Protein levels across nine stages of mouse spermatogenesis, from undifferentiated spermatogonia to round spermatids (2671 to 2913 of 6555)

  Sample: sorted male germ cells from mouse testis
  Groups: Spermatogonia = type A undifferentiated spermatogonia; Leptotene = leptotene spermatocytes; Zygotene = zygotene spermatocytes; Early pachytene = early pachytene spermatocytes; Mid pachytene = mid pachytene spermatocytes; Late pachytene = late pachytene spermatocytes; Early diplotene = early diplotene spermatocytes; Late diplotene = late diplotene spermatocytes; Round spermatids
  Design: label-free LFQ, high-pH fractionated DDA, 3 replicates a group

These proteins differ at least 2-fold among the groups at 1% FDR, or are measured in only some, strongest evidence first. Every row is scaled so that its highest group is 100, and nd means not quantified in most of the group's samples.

gene name	protein name	Spermatogonia	Leptotene	Zygotene	Early pachytene	Mid pachytene	Late pachytene	Early diplotene	Late diplotene	Round spermatids
Mrpl55	Large ribosomal subunit protein mL55	71	44	100	81	52	61	16	62	6
Pgk1	Phosphoglycerate kinase 1	100	94	82	64	49	40	31	31	45
Entpd2	Ectonucleoside triphosphate diphosphohydrolase 2	100	34	79	70	11	11	17	24	19
Gna13	Guanine nucleotide-binding protein subunit alpha-13	100	69	63	69	59	41	30	24	32
Spr	Sepiapterin reductase	100	99	74	50	38	34	29	32	38
Cggbp1	CGG triplet repeat-binding protein 1	37	57	68	76	91	100	18	15	28
Fam117b	Protein FAM117B	45	12	28	30	62	100	63	47	41
Nudcd3	NudC domain-containing protein 3	44	49	29	30	70	93	96	97	100
Pola2	DNA polymerase alpha subunit B	100	80	47	21	26	39	34	36	40
Spag5	Sperm-associated antigen 5	24	24	16	19	41	59	74	100	59
Pgam5	Serine/threonine-protein phosphatase PGAM5, mitochondrial	26	88	100	95	52	47	60	59	50
Ppp2r5c	Serine/threonine-protein phosphatase 2A 56 kDa regulatory subunit gamma isoform	53	43	31	21	33	67	74	92	100
Gfpt2	Glutamine--fructose-6-phosphate aminotransferase [isomerizing] 2	100	11	14	9	6	14	nd	7	9
Plekhg2	Pleckstrin homology domain-containing family G member 2	100	6	2	nd	nd	nd	nd	nd	nd
Wdsub1	WD repeat, SAM and U-box domain-containing protein 1	100	28	42	23	10	15	14	15	18
Pspc1	Paraspeckle component 1	32	41	34	36	57	68	74	100	89
Rpp38	Ribonuclease P protein subunit p38	100	80	69	70	37	34	27	20	25
Ddx55	ATP-dependent RNA helicase DDX55	20	100	31	34	26	14	6	2	5
Cdk16	Cyclin-dependent kinase 16	30	100	81	61	16	37	32	27	81
Man2a2	Alpha-mannosidase 2x	16	31	29	46	23	39	72	100	69
Nphp3	Nephrocystin-3	3	15	19	43	100	66	18	6	4
Ints3	Integrator complex subunit 3	100	47	40	39	29	38	26	19	24
Snapc1	snRNA-activating protein complex subunit 1	87	100	43	70	51	25	nd	6	nd
Anxa4	Annexin A4	100	65	26	41	21	11	10	7	12
Aldh6a1	Methylmalonate-semialdehyde/malonate-semialdehyde dehydrogenase [acylating], mitochondrial	42	26	74	100	67	53	51	48	53
Rab34	Ras-related protein Rab-34	84	60	52	100	42	25	10	nd	nd
Haus5	HAUS augmin-like complex subunit 5	54	77	100	79	62	46	34	32	26
Polr3b	DNA-directed RNA polymerase III subunit RPC2	64	100	69	63	48	42	32	21	37
Erlec1	Endoplasmic reticulum lectin 1	21	16	60	80	71	84	80	98	100
Rangrf	Ran guanine nucleotide release factor	47	nd	16	47	54	85	89	68	100
Dcaf6	DDB1- and CUL4-associated factor 6	27	64	53	30	47	76	87	79	100
Cnbp	CCHC-type zinc finger nucleic acid binding protein	53	64	23	24	100	73	63	73	68
Ndufaf7	Protein arginine methyltransferase NDUFAF7, mitochondrial	20	24	66	100	47	32	34	30	40
Nfkb1	Nuclear factor NF-kappa-B p105 subunit	24	9	36	13	12	nd	100	4	4
Hspa13	Heat shock 70 kDa protein 13	35	43	84	100	38	23	21	28	30
Cyth1	Cytohesin-1	7	100	64	25	10	21	18	15	12
Spef2	Sperm flagellar protein 2	18	12	nd	nd	38	67	100	92	70
Ccar1	Cell division cycle and apoptosis regulator protein 1	31	37	56	78	96	96	94	100	92
Engase	Cytosolic endo-beta-N-acetylglucosaminidase	26	31	19	22	63	93	84	100	87
Stau2	Double-stranded RNA-binding protein Staufen homolog 2	16	100	39	21	10	3	4	2	1
Phf10	PHD finger protein 10	21	25	34	46	71	83	100	98	71
Shoc2	Leucine-rich repeat protein SHOC-2	29	77	100	60	40	35	30	22	27
Dhx29	ATP-dependent RNA helicase DHX29	100	97	59	42	34	32	28	29	39
Rnf168	E3 ubiquitin-protein ligase RNF168	26	9	3	12	11	11	93	100	41
Armc10	Armadillo repeat-containing protein 10	97	67	100	66	40	34	25	25	32
Ddx50	ATP-dependent RNA helicase DDX50	100	73	48	49	41	33	31	18	29
Ndufb3	NADH dehydrogenase [ubiquinone] 1 beta subcomplex subunit 3	40	25	48	72	76	75	77	100	82
Tbp/Tbpl2	TATA-box-binding protein	20	21	39	36	51	5	90	100	77
Rnf214	RING finger protein 214	52	100	71	66	21	24	17	10	32
Psmc3ip	Homologous-pairing protein 2 homolog	26	28	25	71	100	74	56	30	52
Nsd2	Histone-lysine N-methyltransferase NSD2	67	100	80	75	31	26	30	44	44
Fam193b	Protein FAM193B	58	100	27	19	11	13	14	nd	nd
Gmpr	GMP reductase 1	100	4	nd	nd	3	2	nd	nd	3
Sik3	Serine/threonine-protein kinase SIK3	100	47	8	29	24	67	36	36	42
Cst13	Cystatin-13	32	33	36	15	nd	nd	nd	6	100
Uqcrc2	Cytochrome b-c1 complex subunit 2, mitochondrial	32	48	70	82	90	85	93	100	73
Trappc9	Trafficking protein particle complex subunit 9	17	32	40	57	77	100	86	91	85
Hspe1	10 kDa heat shock protein, mitochondrial	100	60	73	64	36	28	32	31	35
Wbp4	WW domain-binding protein 4	24	23	34	35	80	100	79	70	79
Gsk3a	Glycogen synthase kinase-3 alpha	28	32	34	37	62	67	82	100	88
Fmr1nb	Fmr1 neighbor protein	17	19	100	94	24	13	nd	nd	18
Kras	GTPase KRas	20	14	100	75	20	18	10	nd	12
Mdm4	Protein Mdm4	53	18	18	18	57	100	92	72	60
Kiaa1671	Uncharacterized protein KIAA1671	100	69	42	39	28	22	22	18	21
Tsc2	Tuberin	92	100	87	72	61	36	16	17	31
Xrra1	X-ray radiation resistance-associated protein 1	nd	nd	nd	9	24	37	31	41	100
Saal1	Protein SAAL1	33	32	28	34	48	58	57	80	100
Spag7	Sperm-associated antigen 7	48	40	15	28	64	69	74	75	100
Tvp23b	Golgi apparatus membrane protein TVP23 homolog B	10	53	82	100	27	52	58	43	43
Pdlim3	PDZ and LIM domain protein 3	100	2	2	4	nd	nd	nd	nd	7
Rusf1	RUS family member 1	25	10	19	20	36	57	87	100	54
Ssr4	Translocon-associated protein subunit delta	33	44	82	100	30	14	14	18	22
Capza2	F-actin-capping protein subunit alpha-2	100	63	56	60	50	31	26	26	33
Eri1	3'-5' exoribonuclease 1	30	81	100	68	18	22	33	28	24
Cit	Citron Rho-interacting kinase	51	33	37	53	92	99	96	100	86
Npm3	Nucleoplasmin-3	38	25	31	33	93	91	50	100	60
Cryzl1	Quinone oxidoreductase-like protein 1	27	45	31	35	94	100	67	51	59
Ndufb10	NADH dehydrogenase [ubiquinone] 1 beta subcomplex subunit 10	59	29	50	63	78	99	90	100	73
Prdx6	Peroxiredoxin-6	100	67	53	43	33	28	37	49	74
Wbp2nl	Postacrosomal sheath WW domain-binding protein	12	24	34	12	nd	nd	nd	nd	100
Terf1	Telomeric repeat-binding factor 1	30	32	100	93	80	69	66	74	53
Lpcat4	Lysophospholipid acyltransferase LPCAT4	31	26	50	27	18	21	53	100	82
Kif23	Kinesin-like protein KIF23	44	100	98	56	48	42	29	34	36
Ssbp3	Single-stranded DNA-binding protein 3	100	97	20	17	nd	nd	nd	nd	8
Slc25a10	Mitochondrial dicarboxylate carrier	66	10	15	22	12	33	29	100	95
Uqcrq	Cytochrome b-c1 complex subunit 8	28	29	51	56	61	76	92	100	92
Eif1b	Eukaryotic translation initiation factor 1b	30	37	44	49	69	69	74	100	70
Ift25	Intraflagellar transport protein 25 homolog	22	53	100	63	75	80	84	100	84
Zmiz2	Zinc finger MIZ domain-containing protein 2	100	37	41	59	30	26	11	24	42
Ppt1	Palmitoyl-protein thioesterase 1	56	100	59	37	31	31	13	28	44
Coq4	Ubiquinone biosynthesis protein COQ4 homolog, mitochondrial	26	17	32	58	85	100	97	67	44
Tpd52l1	Tumor protein D53	100	50	50	40	17	8	nd	nd	16
Sp2	Transcription factor Sp2	54	94	100	71	45	54	35	16	32
Actrt3	Actin-related protein T3	nd	nd	7	4	5	nd	13	nd	100
Guf1	Translation factor Guf1, mitochondrial	100	79	99	74	37	18	10	15	14
Sirt1	NAD-dependent protein deacetylase sirtuin-1	28	66	55	57	89	100	87	77	77
Apool	MICOS complex subunit Mic27	57	49	100	96	46	37	31	27	35
Znf768	Zinc finger protein 768	12	21	33	46	27	30	29	24	100
Daxx	Death domain-associated protein 6	26	33	40	69	100	92	69	86	94
Thyn1	Thymocyte nuclear protein 1	24	30	38	33	59	80	76	95	100
Utp18	U3 small nucleolar RNA-associated protein 18 homolog	100	100	97	74	51	39	33	29	33
Zbtb3	Zinc finger and BTB domain-containing protein 3	35	7	30	15	46	46	55	70	100
Aars2	Alanine--tRNA ligase, mitochondrial	26	37	32	27	44	55	87	100	66
H3-3a/H3-5	Histone H3.3	25	100	62	30	34	35	42	42	38
Tgfb1	Transforming growth factor beta-1 proprotein	2	7	12	29	nd	nd	100	3	nd
Baiap2	BAR/IMD domain-containing adapter protein 2	70	78	100	54	24	42	55	62	60
Birc2	Baculoviral IAP repeat-containing protein 2	22	26	38	52	94	97	92	100	98
Agap1	Arf-GAP with GTPase, ANK repeat and PH domain-containing protein 1	100	62	24	4	nd	nd	nd	nd	nd
Wdr55	WD repeat-containing protein 55	100	34	13	15	26	33	21	29	37
Rock2	Rho-associated protein kinase 2	72	100	85	79	36	12	30	60	36
Fntb	Protein farnesyltransferase subunit beta	59	100	45	29	29	21	19	19	28
Aoc3	Amine oxidase [copper-containing] 3	100	22	14	11	6	nd	nd	nd	7
Arvcf	Splicing regulator ARVCF	100	98	47	17	7	2	6	8	9
Slx4	Structure-specific endonuclease subunit SLX4	nd	6	11	8	8	18	31	65	100
Cfap44	Cilia- and flagella-associated protein 44	18	38	7	2	3	16	49	100	35
Rfc4	Replication factor C subunit 4	97	100	82	58	47	40	33	32	41
Elmo3	Engulfment and cell motility protein 3	100	10	7	3	2	nd	nd	nd	nd
Uchl1	Ubiquitin carboxyl-terminal hydrolase isozyme L1	78	100	67	50	42	29	30	31	43
Ube4b	Ubiquitin conjugation factor E4 B	100	35	31	29	41	46	51	43	45
Arfgap1	ADP-ribosylation factor GTPase-activating protein 1	100	79	50	40	31	33	28	26	35
Sde2	Splicing regulator SDE2	80	100	84	76	44	35	29	20	31
Fam120b	Constitutive coactivator of peroxisome proliferator-activated receptor gamma	15	33	10	13	40	82	49	76	100
Ankzf1	tRNA endonuclease ANKZF1	100	60	56	70	50	32	14	14	19
Tmem126b	Complex I assembly factor TMEM126B, mitochondrial	11	22	80	100	37	13	7	nd	9
Pqbp1	Polyglutamine-binding protein 1	100	95	54	50	29	16	19	14	17
Ganab	Neutral alpha-glucosidase AB	70	90	100	83	46	33	39	41	48
Smcr8	Guanine nucleotide exchange protein SMCR8	28	nd	13	20	90	87	100	85	68
Hacd3	Very-long-chain (3R)-3-hydroxyacyl-CoA dehydratase 3	26	28	45	72	72	66	96	100	75
Cisd2	CDGSH iron-sulfur domain-containing protein 2	27	36	100	90	40	41	33	39	28
Nsmce1	Non-structural maintenance of chromosomes element 1 homolog	24	16	21	24	40	46	61	100	78
Nup155	Nuclear pore complex protein Nup155	100	71	83	100	66	45	44	51	33
Yipf3	Protein YIPF3	16	56	82	99	79	72	98	92	100
Wasl	Actin nucleation-promoting factor WASL	70	100	45	39	16	10	4	7	14
Ppp4r3b	Serine/threonine-protein phosphatase 4 regulatory subunit 3B	28	47	46	52	93	100	93	69	54
Cip2a	Protein CIP2A	46	100	89	65	42	33	29	30	42
Cox7a2l	Cytochrome c oxidase subunit 7A2-like, mitochondrial	21	33	80	100	42	39	29	21	24
Supv3l1	ATP-dependent RNA helicase SUPV3L1, mitochondrial	30	40	73	100	63	60	64	72	49
Ecsit	Evolutionarily conserved signaling intermediate in Toll pathway, mitochondrial	17	100	91	75	29	14	21	22	8
Emc6	ER membrane protein complex subunit 6	16	56	100	40	16	14	12	13	18
Cand1	Cullin-associated NEDD8-dissociated protein 1	38	35	37	47	80	82	84	95	100
Ech1	Delta(3,5)-Delta(2,4)-dienoyl-CoA isomerase, mitochondrial	100	43	33	29	26	21	22	27	25
Arxes2/Arxes1	Adipocyte-related X-chromosome expressed sequence 2	100	47	42	36	9	8	8	8	23
Actr10	Actin-related protein 10	25	25	26	32	59	69	71	83	100
Jmjd7	Bifunctional peptidase and (3S)-lysyl hydroxylase Jmjd7	95	100	83	59	31	30	24	16	24
Psmd9	26S proteasome non-ATPase regulatory subunit 9	40	33	28	33	68	82	81	100	100
Hm13	Signal peptide peptidase	34	20	40	35	47	77	76	88	100
Ccdc134	Coiled-coil domain-containing protein 134	23	43	65	46	46	55	73	100	90
Znf512	Zinc finger protein 512	100	59	15	24	21	21	16	20	22
Mast2	Microtubule-associated serine/threonine-protein kinase 2	15	100	82	36	43	19	28	24	16
Prmt7	Protein arginine N-methyltransferase 7	55	51	33	25	44	43	58	66	100
Rad51	DNA repair protein RAD51 homolog 1	48	100	75	39	60	44	33	22	24
Trim44	Tripartite motif-containing protein 44	37	100	38	13	nd	nd	nd	nd	10
Bzw2	eIF5-mimic protein 1	74	100	10	12	5	8	nd	7	15
Otud5	OTU domain-containing protein 5	37	52	100	12	nd	nd	nd	nd	22
Uimc1	BRCA1-A complex subunit RAP80	24	57	100	88	73	55	32	31	32
Fkbpl	FK506-binding protein-like	13	32	21	16	55	77	89	63	100
Hibch	3-hydroxyisobutyryl-CoA hydrolase, mitochondrial	34	33	40	52	80	100	97	95	87
Abr	Active breakpoint cluster region-related protein	100	22	10	7	8	1	4	25	11
Tab1	TGF-beta-activated kinase 1 and MAP3K7-binding protein 1	100	50	51	45	77	62	36	12	31
Ccdc86	Coiled-coil domain-containing protein 86	100	66	84	74	41	34	32	25	42
Get3	ATPase GET3	70	65	39	31	38	44	61	74	100
Slc30a9	Proton-coupled zinc antiporter SLC30A9, mitochondrial	24	47	76	80	59	79	88	100	81
Q9D937	Uncharacterized protein C11orf98 homolog	6	42	75	69	48	54	100	97	76
Sfrp1	Secreted frizzled-related protein 1	nd	nd	64	100	37	14	9	11	33
Emc4	ER membrane protein complex subunit 4	25	57	100	85	18	20	17	25	19
Cox7c	Cytochrome c oxidase subunit 7C, mitochondrial	4	21	29	39	44	78	100	89	76
Acss2	Acetyl-coenzyme A synthetase, cytoplasmic	29	74	82	70	89	100	88	79	94
Hap1	Huntingtin-associated protein 1	34	30	25	7	21	34	49	100	60
Mydgf	Myeloid-derived growth factor	2	10	17	30	39	6	23	29	100
Tax1bp3	Tax1-binding protein 3	99	100	98	61	46	36	35	20	32
Tbc1d32	Protein broad-minded	21	32	25	36	41	88	86	100	83
Lsm14a	Protein LSM14 homolog A	63	100	53	41	38	34	21	22	26
Nuf2	Kinetochore protein Nuf2	63	25	41	39	69	98	87	100	41
Nudt14	Uridine diphosphate glucose pyrophosphatase NUDT14	100	95	24	31	21	18	40	27	6
Ube2z	Ubiquitin-conjugating enzyme E2 Z	100	75	79	69	41	36	29	26	33
Exo1	Exonuclease 1	47	100	6	10	13	14	nd	nd	nd
Sdcbp2	Syntenin-2	100	23	8	20	26	50	56	68	46
Tmem41a	Transmembrane protein 41A	66	nd	100	57	41	9	13	18	19
Stk11	Serine/threonine-protein kinase STK11	20	22	25	23	31	44	53	62	100
Ercc2	General transcription and DNA repair factor IIH helicase subunit XPD	40	33	46	50	72	99	100	97	85
Gnpat	Dihydroxyacetone phosphate acyltransferase	28	38	75	100	90	70	61	87	78
Clptm1	Putative lipid scramblase CLPTM1	53	52	100	70	43	29	25	25	28
Lmnb2	Lamin-B2	100	74	66	43	24	20	18	20	36
Comt	Catechol O-methyltransferase	100	60	34	32	27	13	13	9	10
Aldh9a1	4-trimethylaminobutyraldehyde dehydrogenase	41	100	68	55	36	31	41	44	41
Ublcp1	Ubiquitin-like domain-containing CTD phosphatase 1	31	67	52	63	81	98	100	81	67
Ccdc38	Coiled-coil domain-containing protein 38	4	nd	7	nd	3	20	19	100	86
Gpaa1	GPI-anchor transamidase component GPAA1	16	47	100	89	78	41	43	41	40
Nol8	Nucleolar protein 8	31	37	62	78	61	76	96	100	53
Mt1	Metallothionein-1	3	16	12	10	9	8	55	100	5
Ywhaz	14-3-3 protein zeta/delta	76	49	33	43	81	74	79	100	96
Ipo11	Importin-11	23	67	67	65	99	90	100	88	92
Nudt16	U8 snoRNA-decapping enzyme	44	40	25	29	59	95	100	90	83
Ddx17	Probable ATP-dependent RNA helicase DDX17	32	69	86	81	83	84	84	100	94
Ptpn13	Tyrosine-protein phosphatase non-receptor type 13	100	6	19	14	7	14	59	18	18
Sord	Sorbitol dehydrogenase	22	100	40	60	75	92	90	78	95
Rbm5	RNA-binding protein 5	29	33	29	43	64	87	89	100	74
Bin2	Bridging integrator 2	69	28	35	30	69	71	83	94	100
B3glct	Beta-1,3-glucosyltransferase	50	91	100	67	20	12	22	nd	17
Bola1	BolA-like protein 1	100	55	14	26	47	81	54	51	78
Zfy2/Zfy1	Zinc finger Y-chromosomal protein 2	nd	nd	98	100	7	nd	nd	nd	nd
Pdpr	Pyruvate dehydrogenase phosphatase regulatory subunit, mitochondrial	43	61	91	100	48	40	35	31	31
Mavs	Mitochondrial antiviral-signaling protein	82	90	77	100	54	39	28	24	29
Lrch4	Leucine-rich repeat and calponin homology domain-containing protein 4	24	33	20	27	25	33	47	84	100
Gca	Grancalcin	33	60	97	100	38	38	31	19	18
Ranbp1	Ran-specific GTPase-activating protein	46	40	29	29	54	85	64	93	100
Abhd17a	Alpha/beta hydrolase domain-containing protein 17A	16	11	23	31	13	14	37	63	100
Endov	Endonuclease V	19	30	26	20	45	75	68	100	95
Dynlt1	Dynein light chain Tctex-type 1	22	13	21	16	37	62	100	75	71
Tcf12	Transcription factor 12	100	23	12	9	2	nd	nd	nd	nd
Erc1	ELKS/Rab6-interacting/CAST family member 1	100	46	43	27	20	21	21	21	24
Anapc10	Anaphase-promoting complex subunit 10	45	92	92	100	15	34	79	74	87
Tgs1	Trimethylguanosine synthase	47	100	34	32	21	12	nd	nd	nd
Gcat	2-amino-3-ketobutyrate coenzyme A ligase, mitochondrial	86	100	98	58	46	28	26	35	34
Cdk17	Cyclin-dependent kinase 17	34	7	nd	8	32	86	88	69	100
Reep4	Receptor expression-enhancing protein 4	39	35	24	37	100	100	67	97	92
Pih1d1	PIH1 domain-containing protein 1	60	31	27	37	75	76	100	79	77
Cryl1	Lambda-crystallin homolog	52	100	60	48	32	46	33	19	21
Foxred1	FAD-dependent oxidoreductase domain-containing protein 1	32	27	83	92	83	93	100	99	53
Lactb	Serine beta-lactamase-like protein LACTB, mitochondrial	33	24	55	87	95	97	100	96	80
Sars2	Serine--tRNA ligase, mitochondrial	100	53	54	48	33	29	26	31	26
Rabgap1	Rab GTPase-activating protein 1	27	66	100	71	61	54	53	52	59
Tk1	Thymidine kinase, cytosolic	19	100	nd	nd	1	1	9	7	nd
Tm9sf2	Transmembrane 9 superfamily member 2	39	27	44	61	66	71	90	100	92
Qtrt2	Queuine tRNA-ribosyltransferase accessory subunit 2	100	87	59	50	42	41	34	25	29
Wdr81	WD repeat-containing protein 81	47	100	46	48	25	15	6	20	15
Pfn2	Profilin-2	14	32	20	23	50	37	100	75	93
Terb2	Telomere repeats-binding bouquet formation protein 2	21	11	77	52	97	100	49	87	37
Rras2	Ras-related protein R-Ras2	42	100	24	36	10	nd	nd	nd	nd
Adat2	tRNA-specific adenosine deaminase 2	31	14	16	16	33	63	29	39	100
Dmxl2	DmX-like protein 2	31	54	64	73	100	87	81	74	64
Ptchd3	Patched domain-containing protein 3	nd	18	nd	17	95	100	73	66	63
Primpol	DNA-directed primase/polymerase protein	nd	11	100	nd	2	nd	nd	nd	4
Rft1	Man(5)GlcNAc(2)-PP-dolichol translocation protein RFT1	11	16	41	45	66	75	100	51	40
Caprin1	Caprin-1	72	34	28	52	100	80	62	48	54
Prorp	Mitochondrial ribonuclease P catalytic subunit	100	7	8	11	11	16	10	14	10
Fam177a1	Protein FAM177A1	12	14	19	21	41	53	43	75	100
Rbbp6	E3 ubiquitin-protein ligase RBBP6	39	33	32	41	50	58	67	72	100
Ngdn	Neuroguidin	100	90	64	53	41	34	21	17	21
Ube2t	Ubiquitin-conjugating enzyme E2 T	21	31	30	43	97	77	100	35	35
Grb7	Growth factor receptor-bound protein 7	100	nd	nd	5	4	nd	12	nd	4
Tpm2	Tropomyosin beta chain	75	100	44	35	nd	nd	nd	nd	12
Trip13	Pachytene checkpoint protein 2 homolog	69	100	81	67	45	40	33	31	32